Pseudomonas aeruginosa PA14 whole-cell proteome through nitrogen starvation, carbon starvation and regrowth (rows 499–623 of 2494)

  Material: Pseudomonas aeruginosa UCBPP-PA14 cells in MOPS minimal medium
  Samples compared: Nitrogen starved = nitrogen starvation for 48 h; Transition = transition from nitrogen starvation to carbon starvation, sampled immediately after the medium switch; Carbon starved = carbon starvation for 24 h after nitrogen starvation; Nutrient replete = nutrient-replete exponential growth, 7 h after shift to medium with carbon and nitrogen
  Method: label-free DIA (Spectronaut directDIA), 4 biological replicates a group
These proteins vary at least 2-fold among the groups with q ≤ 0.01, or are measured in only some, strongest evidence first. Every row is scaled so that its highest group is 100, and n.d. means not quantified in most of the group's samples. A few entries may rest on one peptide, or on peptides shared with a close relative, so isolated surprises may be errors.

PA14_05580 (Nucleotide-diphospho-sugar transferase): Nitrogen starved = 15, Transition = 20, Carbon starved = 23, Nutrient replete = 100; PA14_51220 (Probable glycosyl transferase): Nitrogen starved = 21, Transition = 23, Carbon starved = 10, Nutrient replete = 100; PA14_27470 (Putative zinc carboxypeptidase): Nitrogen starved = 13, Transition = 33, Carbon starved = 25, Nutrient replete = 100; moaB1 (Molybdenum cofactor biosynthesis protein B): Nitrogen starved = 100, Transition = 67, Carbon starved = 73, Nutrient replete = 11; mutS (DNA mismatch repair protein MutS): Nitrogen starved = 19, Transition = 20, Carbon starved = 18, Nutrient replete = 100; bioA (Putative pyridoxal-dependent aminotransferase): Nitrogen starved = 70, Transition = 82, Carbon starved = 100, Nutrient replete = 15; fdnG (Formate dehydrogenase-O, major subunit): Nitrogen starved = 100, Transition = 84, Carbon starved = 91, Nutrient replete = 19; PA14_46810 (Putative sigma-70 factor, ECF subfamily): Nitrogen starved = 78, Transition = 100, Carbon starved = 44, Nutrient replete = 7; PA14_30770 (Putative transcriptional regulator, AsnC family): Nitrogen starved = 74, Transition = 78, Carbon starved = 100, Nutrient replete = 18; panD (Aspartate 1-decarboxylase): Nitrogen starved = n.d., Transition = 5, Carbon starved = n.d., Nutrient replete = 100; trmD (tRNA (guanine-N(1)-)-methyltransferase): Nitrogen starved = 15, Transition = 17, Carbon starved = 15, Nutrient replete = 100; PA14_14200 (Putative membrane protein): Nitrogen starved = 94, Transition = 55, Carbon starved = 100, Nutrient replete = 4; PA14_61590 (Putative sugar nucleotide epimerase): Nitrogen starved = 89, Transition = 78, Carbon starved = 100, Nutrient replete = 18; PA14_20000 (Putative Fe2+-dicitrate sensor, membrane component): Nitrogen starved = n.d., Transition = 4, Carbon starved = n.d., Nutrient replete = 100; PA14_26350 (Putative metallo-beta-lactamase family protein): Nitrogen starved = 100, Transition = 86, Carbon starved = 82, Nutrient replete = 16.
fimL (Pilin biosynthetic protein): Nitrogen starved = 19, Transition = 27, Carbon starved = 16, Nutrient replete = 100; PA14_16260 (Putative oxidoreductase, FAD/FMN-binding): Nitrogen starved = 100, Transition = 88, Carbon starved = 85, Nutrient replete = 14; PA14_64300 (Putative ATP-binding component of ABC transporter): Nitrogen starved = 100, Transition = 82, Carbon starved = 80, Nutrient replete = 6; PA14_71080 (Uncharacterized protein): Nitrogen starved = 12, Transition = 13, Carbon starved = 12, Nutrient replete = 100; PA14_46280 (Uncharacterized protein): Nitrogen starved = 84, Transition = 83, Carbon starved = 100, Nutrient replete = 7; PA14_72010 (Putative glycosyltransferase): Nitrogen starved = 10, Transition = 18, Carbon starved = 10, Nutrient replete = 100; PA14_47400 (Putative sigma-70 factor, ECF subfamily): Nitrogen starved = n.d., Transition = 3, Carbon starved = n.d., Nutrient replete = 100; fklB (Peptidyl-prolyl cis-trans isomerase): Nitrogen starved = 16, Transition = 19, Carbon starved = 29, Nutrient replete = 100; ychF (Ribosome-binding ATPase YchF): Nitrogen starved = 19, Transition = 21, Carbon starved = 19, Nutrient replete = 100; PA14_27050 (Putative transglycosylase, SLT family): Nitrogen starved = 12, Transition = 9, Carbon starved = 3, Nutrient replete = 100; ureG (Urease accessory protein UreG): Nitrogen starved = 100, Transition = 87, Carbon starved = 51, Nutrient replete = 13; PA14_28410 (Lipoprotein): Nitrogen starved = 97, Transition = 82, Carbon starved = 100, Nutrient replete = 3; ftsW (Probable peptidoglycan glycosyltransferase FtsW): Nitrogen starved = n.d., Transition = 3, Carbon starved = n.d., Nutrient replete = 100; PA14_62380 (DUF4345 domain-containing protein): Nitrogen starved = 100, Transition = 85, Carbon starved = 98, Nutrient replete = 11; PA14_19270 (Putative MFS transporter): Nitrogen starved = 56, Transition = 85, Carbon starved = 100, Nutrient replete = 4.
plcR (Phospholipase accessory protein PlcR): Nitrogen starved = 100, Transition = 63, Carbon starved = 100, Nutrient replete = 4; PA14_19340 (Histidine kinase): Nitrogen starved = 100, Transition = 95, Carbon starved = 57, Nutrient replete = 12; PA14_46240 (Putative mechanosensitive ion channel family protein): Nitrogen starved = 96, Transition = 92, Carbon starved = 100, Nutrient replete = 12; PA14_01750 (Putative hydrolase): Nitrogen starved = 72, Transition = 76, Carbon starved = 100, Nutrient replete = 5; PA14_24350 (Putative two-component system regulatory protein): Nitrogen starved = 14, Transition = 12, Carbon starved = 3, Nutrient replete = 100; ftsZ (Cell division protein FtsZ): Nitrogen starved = 10, Transition = 19, Carbon starved = 10, Nutrient replete = 100; argF (Ornithine carbamoyltransferase): Nitrogen starved = 20, Transition = 25, Carbon starved = 25, Nutrient replete = 100; fpr (Ferredoxin--NADP reductase): Nitrogen starved = 17, Transition = 19, Carbon starved = 22, Nutrient replete = 100; attL (Putative alcohol dehydrogenase, iron-containing): Nitrogen starved = 51, Transition = 89, Carbon starved = 100, Nutrient replete = 17; dppA2 (Di/tripeptide-binding protein 2): Nitrogen starved = 82, Transition = 87, Carbon starved = 100, Nutrient replete = 16; ygaU (Putative LysM domain protein): Nitrogen starved = 73, Transition = 95, Carbon starved = 100, Nutrient replete = 13; PA14_24740 (Uncharacterized protein): Nitrogen starved = 100, Transition = 93, Carbon starved = 90, Nutrient replete = 13; PA14_39790 (Uncharacterized protein): Nitrogen starved = 37, Transition = 22, Carbon starved = 4, Nutrient replete = 100; PA14_14530 (Cyclic-guanylate-specific phosphodiesterase): Nitrogen starved = 100, Transition = 86, Carbon starved = 97, Nutrient replete = 19; PA14_03090 (Putative CBS domain): Nitrogen starved = 95, Transition = 85, Carbon starved = 100, Nutrient replete = 22.
PA14_41270 (Histidine kinase): Nitrogen starved = 13, Transition = 21, Carbon starved = 13, Nutrient replete = 100; rpsF (Small ribosomal subunit protein bS6): Nitrogen starved = 21, Transition = 23, Carbon starved = 22, Nutrient replete = 100; PA14_04300 (DUF1508 domain-containing protein): Nitrogen starved = 97, Transition = 84, Carbon starved = 100, Nutrient replete = 12; PA14_66480 (Putative ATPase nvolved in chromosome partitioning): Nitrogen starved = 98, Transition = 98, Carbon starved = 100, Nutrient replete = 21; prkA (AAA_PrkA domain-containing protein): Nitrogen starved = 90, Transition = 79, Carbon starved = 100, Nutrient replete = 16; PA14_06130 (Virginiamycin B lyase): Nitrogen starved = 77, Transition = 85, Carbon starved = 100, Nutrient replete = 15; ntrB (Histidine kinase): Nitrogen starved = 100, Transition = 91, Carbon starved = 85, Nutrient replete = 20; cobC (Putative alpha-ribazole-5'-phosphate phosphatase): Nitrogen starved = 11, Transition = 21, Carbon starved = 11, Nutrient replete = 100; phoA2 (Alkaline phosphatase L): Nitrogen starved = 84, Transition = 83, Carbon starved = 100, Nutrient replete = 16; PA14_55280 (Probable peptidyl-prolyl cis-trans isomerase, PpiC): Nitrogen starved = n.d., Transition = <1, Carbon starved = n.d., Nutrient replete = 100; PA14_54810 (YkuD domain-containing protein): Nitrogen starved = 100, Transition = 95, Carbon starved = 31, Nutrient replete = 13; PA14_33160 (Uncharacterized protein PA14_33160): Nitrogen starved = 100, Transition = 63, Carbon starved = 22, Nutrient replete = 2; PA14_31390 (RcnB family protein): Nitrogen starved = 100, Transition = 99, Carbon starved = 89, Nutrient replete = 9; hvn (Putative halovibrin): Nitrogen starved = 100, Transition = 94, Carbon starved = 93, Nutrient replete = 5; xcpT (Type II secretion system core protein G): Nitrogen starved = 14, Transition = 22, Carbon starved = 11, Nutrient replete = 100.
PA14_67460 (Putative lipoprotein): Nitrogen starved = 100, Transition = 93, Carbon starved = 99, Nutrient replete = 18; pvdF (Pyoverdine synthetase F): Nitrogen starved = 4, Transition = 3, Carbon starved = 3, Nutrient replete = 100; aroF-1 (Phospho-2-dehydro-3-deoxyheptonate aldolase): Nitrogen starved = 14, Transition = 18, Carbon starved = 20, Nutrient replete = 100; PA14_49700 (Probable transcriptional regulator): Nitrogen starved = 83, Transition = 89, Carbon starved = 100, Nutrient replete = 17; fnr-2 (Ferredoxin--NADP reductase): Nitrogen starved = 19, Transition = 24, Carbon starved = 28, Nutrient replete = 100; fpvB (Type I ferripyoverdine receptor, FpvB): Nitrogen starved = 17, Transition = 17, Carbon starved = 19, Nutrient replete = 100; fumA (Fumarate hydratase class I): Nitrogen starved = 18, Transition = 26, Carbon starved = 24, Nutrient replete = 100; PA14_39990 (Putative desaturase): Nitrogen starved = n.d., Transition = 3, Carbon starved = n.d., Nutrient replete = 100; PA14_12730 (Possible isochorismatase family protein): Nitrogen starved = 22, Transition = 35, Carbon starved = 4, Nutrient replete = 100; PA14_40010 (Uncharacterized protein): Nitrogen starved = 2, Transition = 14, Carbon starved = n.d., Nutrient replete = 100; PA14_14060 (Putative long-chain-fatty-acid-CoA ligase): Nitrogen starved = 14, Transition = 100, Carbon starved = 95, Nutrient replete = 19; PA14_68510 (Putative acyl-CoA dehydrogenase): Nitrogen starved = 5, Transition = 100, Carbon starved = 38, Nutrient replete = 65; PA14_52330 (Uncharacterized protein): Nitrogen starved = n.d., Transition = 2, Carbon starved = n.d., Nutrient replete = 100; PA14_58260 (DUF1175 domain-containing protein): Nitrogen starved = n.d., Transition = 3, Carbon starved = n.d., Nutrient replete = 100; PA14_13140 (DUF1329 domain-containing protein): Nitrogen starved = 73, Transition = 96, Carbon starved = 100, Nutrient replete = 19.
PA14_37130 (Fatty acid hydroxylase domain-containing protein): Nitrogen starved = 52, Transition = 100, Carbon starved = 71, Nutrient replete = 14; PA14_00310 (Putative peptidyl-prolyl isomerase): Nitrogen starved = n.d., Transition = 2, Carbon starved = 3, Nutrient replete = 100; fepC (Ferric enterobactin transport protein FepC): Nitrogen starved = 3, Transition = 1, Carbon starved = 4, Nutrient replete = 100; hchA (Protein/nucleic acid deglycase HchA): Nitrogen starved = 91, Transition = 89, Carbon starved = 100, Nutrient replete = 18; ycaC (Putative hydrolase): Nitrogen starved = 100, Transition = 80, Carbon starved = 99, Nutrient replete = 16; PA14_20960 (Putativ isomerase): Nitrogen starved = 99, Transition = 100, Carbon starved = 95, Nutrient replete = 10; fis (DNA-binding protein Fis): Nitrogen starved = 15, Transition = 32, Carbon starved = 12, Nutrient replete = 100; PA14_70310 (Putative amino acid aldolase): Nitrogen starved = 100, Transition = 81, Carbon starved = 73, Nutrient replete = 10; PA14_62430 (SecDF P1 head subdomain domain-containing protein): Nitrogen starved = 53, Transition = 57, Carbon starved = 11, Nutrient replete = 100; cheD (Probable chemoreceptor glutamine deamidase CheD): Nitrogen starved = 100, Transition = 85, Carbon starved = 79, Nutrient replete = 5; PA14_33600 (Putative iron-regulated membrane protein): Nitrogen starved = 4, Transition = 3, Carbon starved = 4, Nutrient replete = 100; PA14_43910 (DUF599 family protein): Nitrogen starved = 6, Transition = 7, Carbon starved = 11, Nutrient replete = 100; oprH (PhoP/Q and low Mg2+ inducible outer membrane prote): Nitrogen starved = 100, Transition = 83, Carbon starved = 97, Nutrient replete = 10; PA14_28895 (Protein kinase domain-containing protein): Nitrogen starved = 38, Transition = 29, Carbon starved = 11, Nutrient replete = 100; PA14_35240 (CTP synthase (glutamine hydrolyzing)): Nitrogen starved = 100, Transition = 51, Carbon starved = 26, Nutrient replete = 2.
PA14_58720 (Pilus assembly protein): Nitrogen starved = 22, Transition = 23, Carbon starved = 10, Nutrient replete = 100; PA14_20780 (Putative sensor histidine kinase/response regulator): Nitrogen starved = 100, Transition = 94, Carbon starved = 92, Nutrient replete = 16; PA14_54630 (Probable acyl-CoA dehydrogenase): Nitrogen starved = 100, Transition = 80, Carbon starved = 94, Nutrient replete = 19; PA14_53790 ((S)-2-haloacid dehalogenase): Nitrogen starved = 100, Transition = 92, Carbon starved = 93, Nutrient replete = 10; vanA (Vanillate O-demethylase oxygenase subunit): Nitrogen starved = 100, Transition = 32, Carbon starved = n.d., Nutrient replete = 4; PA14_64910 (Putative transcriptional regulator, LysR family): Nitrogen starved = 100, Transition = 88, Carbon starved = 94, Nutrient replete = 21; PA14_43430 (Putative transcriptional regulator, IclR family): Nitrogen starved = 73, Transition = 48, Carbon starved = 12, Nutrient replete = 100; PA14_25420 (PilZ domain-containing protein): Nitrogen starved = 83, Transition = 70, Carbon starved = 100, Nutrient replete = 16; PA14_25370 ((Na+)-NQR maturation NqrM): Nitrogen starved = 5, Transition = 8, Carbon starved = n.d., Nutrient replete = 100; slt (Putative soluble lytic transglycosylase): Nitrogen starved = 38, Transition = 35, Carbon starved = 13, Nutrient replete = 100; PA14_49740 (Uncharacterized protein): Nitrogen starved = 33, Transition = 31, Carbon starved = 10, Nutrient replete = 100; fhp (Flavohemoprotein): Nitrogen starved = 100, Transition = 60, Carbon starved = 3, Nutrient replete = 6; PA14_28000 (Lipoprotein): Nitrogen starved = 19, Transition = 17, Carbon starved = 11, Nutrient replete = 100; PA14_44560 (Putative flavin-containing monooxygenase): Nitrogen starved = 3, Transition = 5, Carbon starved = n.d., Nutrient replete = 100; rpsG (Small ribosomal subunit protein uS7): Nitrogen starved = 24, Transition = 25, Carbon starved = 26, Nutrient replete = 100.
merA (Mercuric reductase): Nitrogen starved = 23, Transition = 22, Carbon starved = 13, Nutrient replete = 100; rpsH (Small ribosomal subunit protein uS8): Nitrogen starved = 23, Transition = 22, Carbon starved = 22, Nutrient replete = 100; bioC (Malonyl-[acyl-carrier protein] O-methyltransferase): Nitrogen starved = 13, Transition = 36, Carbon starved = 33, Nutrient replete = 100; hisA (1-(5-phosphoribosyl)-5-[(5-phosphoribosylamino)methylideneamino] imidazole-4-carboxamide isomerase): Nitrogen starved = 25, Transition = 27, Carbon starved = 29, Nutrient replete = 100; PA14_05120 (YggU family protein): Nitrogen starved = 15, Transition = 14, Carbon starved = 11, Nutrient replete = 100; PA14_33900 (Putative aldehyde dehydrogenase): Nitrogen starved = 79, Transition = 91, Carbon starved = 100, Nutrient replete = 20; PA14_43790 (Putative aldehyde dehydrogenase): Nitrogen starved = 100, Transition = 100, Carbon starved = 100, Nutrient replete = 18; yhiI (Putative membrane fusion protein): Nitrogen starved = 100, Transition = 83, Carbon starved = 84, Nutrient replete = 20; purU2 (Formyltetrahydrofolate deformylase): Nitrogen starved = 100, Transition = 79, Carbon starved = 87, Nutrient replete = 11; PA14_54050 (Methyltranfer_dom domain-containing protein): Nitrogen starved = 100, Transition = 61, Carbon starved = 9, Nutrient replete = 27; PA14_29010 (Putative transcriptional regulator, MerR family): Nitrogen starved = 91, Transition = 100, Carbon starved = 97, Nutrient replete = 17; PA14_40080 (Uncharacterized protein): Nitrogen starved = 97, Transition = 87, Carbon starved = 100, Nutrient replete = 18; serA (2-oxoglutarate reductase): Nitrogen starved = 27, Transition = 26, Carbon starved = 26, Nutrient replete = 100; lasB (Elastase): Nitrogen starved = 100, Transition = 71, Carbon starved = 38, Nutrient replete = 10; PA14_61950 (Uncharacterized protein): Nitrogen starved = 8, Transition = 24, Carbon starved = 3, Nutrient replete = 100.
mvfR (Transcriptional regulator MvfR): Nitrogen starved = 7, Transition = 13, Carbon starved = 2, Nutrient replete = 100; PA14_43780 (Putative oxidoreductase): Nitrogen starved = 79, Transition = 100, Carbon starved = 90, Nutrient replete = 16; rpsS (Small ribosomal subunit protein uS19): Nitrogen starved = 24, Transition = 24, Carbon starved = 25, Nutrient replete = 100; PA14_43190 (Probable oxidoreductase): Nitrogen starved = 88, Transition = 93, Carbon starved = 100, Nutrient replete = 25; ahpF (Alkyl hydroperoxide reductase subunit F): Nitrogen starved = 5, Transition = 5, Carbon starved = 7, Nutrient replete = 100.